Polar metabolites (HILIC positive mode) in mouse cecal contents across three strains, chow or high-fat diet, and antibiotic treatment

Cecal contents were collected from C57BL/6J, 129S1/SvImJ and 129S6/SvEvTac mice fed either standard chow or a 60%-fat diet, after a 2-hour fast. Some high-fat-fed mice received vancomycin or metronidazole in their drinking water from 6 weeks of age, a week before the diet started, and were sampled at 11 weeks. Vancomycin mainly kills Gram-positive bacteria and metronidazole kills anaerobes, so both reshape the gut microbiota that produces and consumes many cecal metabolites.

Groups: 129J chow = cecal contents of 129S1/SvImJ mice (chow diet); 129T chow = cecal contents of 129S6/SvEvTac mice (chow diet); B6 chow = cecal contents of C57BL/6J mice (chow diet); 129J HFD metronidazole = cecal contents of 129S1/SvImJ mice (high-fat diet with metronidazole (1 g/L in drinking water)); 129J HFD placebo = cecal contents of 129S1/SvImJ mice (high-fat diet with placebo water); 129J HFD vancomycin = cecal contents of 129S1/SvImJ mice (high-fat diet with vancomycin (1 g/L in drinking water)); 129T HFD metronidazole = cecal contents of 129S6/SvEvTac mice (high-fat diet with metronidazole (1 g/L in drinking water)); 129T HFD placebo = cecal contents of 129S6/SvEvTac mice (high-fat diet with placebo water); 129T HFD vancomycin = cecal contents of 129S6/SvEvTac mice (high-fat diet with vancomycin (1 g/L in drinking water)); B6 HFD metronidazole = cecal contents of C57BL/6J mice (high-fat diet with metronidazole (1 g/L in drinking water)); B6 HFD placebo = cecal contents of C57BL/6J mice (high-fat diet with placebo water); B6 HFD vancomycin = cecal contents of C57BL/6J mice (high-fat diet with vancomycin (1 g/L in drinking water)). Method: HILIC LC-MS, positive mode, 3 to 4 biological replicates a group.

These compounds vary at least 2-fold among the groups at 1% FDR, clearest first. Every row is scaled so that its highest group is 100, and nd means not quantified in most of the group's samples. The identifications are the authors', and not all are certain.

metabolite	129J chow	129T chow	B6 chow	129J HFD metronidazole	129J HFD placebo	129J HFD vancomycin	129T HFD metronidazole	129T HFD placebo	129T HFD vancomycin	B6 HFD metronidazole	B6 HFD placebo	B6 HFD vancomycin
N-Acetylhistamine	26	69	100	<1	1	<1	<1	<1	<1	<1	<1	<1
Histamine	36	66	100	<1	3	<1	<1	<1	2	<1	<1	<1
Asparagine	8	33	<1	47	31	100	<1	27	<1	27	41	77
CAR 14:1	3	<1	<1	29	4	33	12	<1	12	51	5	100
Cytosine	11	9	11	<1	26	62	<1	29	4	2	13	100
Deoxycytidine	8	8	8	1	24	67	<1	27	<1	2	11	100
Urocanic acid	86	76	92	2	92	28	1	26	49	<1	100	58
CAR 5:0	4	<1	<1	99	8	100	51	<1	33	37	6	47
3-Dehydroxycarnitine	88	45	100	16	70	<1	10	68	9	<1	43	<1
Glutamine	51	55	33	3	54	100	<1	33	2	21	47	60
Histidinol	83	33	100	7	38	<1	<1	29	3	4	38	<1
cis-3-Hydroxyproline	64	52	100	6	2	5	5	2	3	4	2	7
GABA	14	21	15	100	25	<1	16	18	6	31	25	2
Anserine	22	17	71	<1	24	5	1	9	5	12	100	33
CAR 6:0	5	<1	1	100	2	77	8	<1	7	56	2	58
Putrescine	7	4	10	14	2	6	84	1	100	4	1	11
Citrulline	39	50	100	13	36	9	7	11	1	5	61	4
Spermidine	3	3	6	<1	12	<1	<1	11	1	3	100	4
Imidazoleacetic acid	16	89	17	13	100	15	3	25	1	3	3	8
Pipecolic acid	100	46	83	17	17	3	27	9	5	3	20	2
CAR 18:1;O	100	13	18	20	47	24	12	1	23	51	42	58
5'-Methylthioadenosine	20	9	<1	5	4	100	<1	3	6	10	9	50
CAR 14:0	4	2	3	46	15	100	29	2	22	62	12	98
Phosphocholine	99	82	44	4	51	16	1	19	7	2	100	14
Threonine	15	21	15	8	20	100	5	18	7	4	22	62
Xanthosine	47	9	100	2	3	7	1	2	1	2	3	12
Glycerophosphocholine	58	7	12	4	5	100	3	1	3	11	4	72
Aspartic acid	61	51	100	4	26	2	4	6	4	2	16	6
Valine	8	10	14	100	37	11	52	49	5	64	21	6
Ornithine	6	11	12	47	7	100	6	5	5	34	17	83
CAR 16:0;O	11	4	8	21	100	26	11	2	13	52	19	48
CAR 16:0	5	3	4	14	16	30	16	6	21	64	32	100
CAR 3:0	18	<1	13	100	29	49	7	1	27	45	22	14
Adenosine	63	28	100	5	22	4	3	26	6	8	21	11
Histidine	49	42	56	13	51	86	6	30	16	11	62	100
Guanine	16	21	28	22	24	79	3	16	6	18	15	100
Dimethylarginine	65	36	100	49	16	55	17	9	26	28	33	76
Choline	15	11	15	4	14	62	5	7	4	7	14	100
CAR 20:4	7	5	8	82	20	27	18	2	28	100	75	95
NMMA	46	40	47	45	19	100	15	16	13	12	25	83
Nicotinamide	17	4	11	5	7	4	3	5	100	5	8	7
CAR 2:0	46	6	16	79	30	100	4	4	4	23	9	52
Methionine sulfoxide	64	65	100	63	77	35	13	39	17	8	39	8
Serine	35	42	36	15	48	100	11	41	18	10	61	64
Glutamic acid	90	65	100	14	41	14	10	20	9	27	34	25
Methionine	63	63	69	34	100	25	13	57	22	12	97	19
Taurine	69	39	21	17	85	8	12	100	6	10	88	7
Lysine	49	42	55	31	61	54	14	56	12	20	100	42
CAR 4:0	100	5	22	18	92	16	3	3	3	13	34	18
SDMA	60	56	100	53	47	51	14	12	29	33	56	79
Deoxyadenosine	57	25	100	5	22	5	4	64	5	7	13	6
beta-Alanine	63	63	100	44	98	32	17	35	22	14	55	20
Dimethylglycine	100	22	62	24	24	16	12	5	12	11	18	10
Sarcosine	65	77	77	39	86	38	20	100	27	15	93	25
Tyrosine	59	58	70	22	100	58	21	59	32	17	85	32
Tryptophan	54	43	49	27	85	100	17	55	21	17	75	57
5-Hydroxytryptophan	51	49	78	41	92	88	13	62	13	15	100	46
Phenylalanine	60	62	67	56	100	31	22	60	24	15	89	19
N6,N6,N6-Trimethyllysine	96	61	80	100	27	67	50	19	56	44	28	77
Kynurenic acid	9	4	22	18	21	28	20	4	20	42	18	100
Alanine	60	67	89	51	86	44	21	63	26	17	100	25
Carnitine	71	16	33	93	56	70	49	11	22	65	100	51
Acetylcholine	23	27	34	12	25	57	12	32	13	22	27	100
Anthranilic acid	45	100	14	11	14	3	5	13	9	12	25	3
Leucine	52	63	58	64	90	40	28	70	32	20	100	26
Thiamine	35	27	100	35	92	29	22	55	20	42	77	45
Serotonin	35	30	33	17	100	9	16	33	21	21	43	33
CAR DC3:0	51	8	27	63	100	43	31	21	34	15	20	21
Ureidopropionic acid	29	20	28	34	30	11	28	12	15	100	34	42
Isoleucine	43	59	66	100	78	59	41	72	42	28	97	39
CAR 4:0;O	100	30	56	46	96	68	23	13	26	13	34	40
Glycine	34	30	42	100	31	72	41	29	29	31	45	50

N-acetylhistamine and histamine are prominent only in chow-fed mice and nearly disappear on the high-fat diet regardless of strain or antibiotic. Short-chain acylcarnitine CAR 5:0 is consistently higher in antibiotic-treated mice than in placebo mice of the same strain. The chow and high-fat diets differ in composition, not only in fat content, so diet effects may partly reflect dietary ingredients.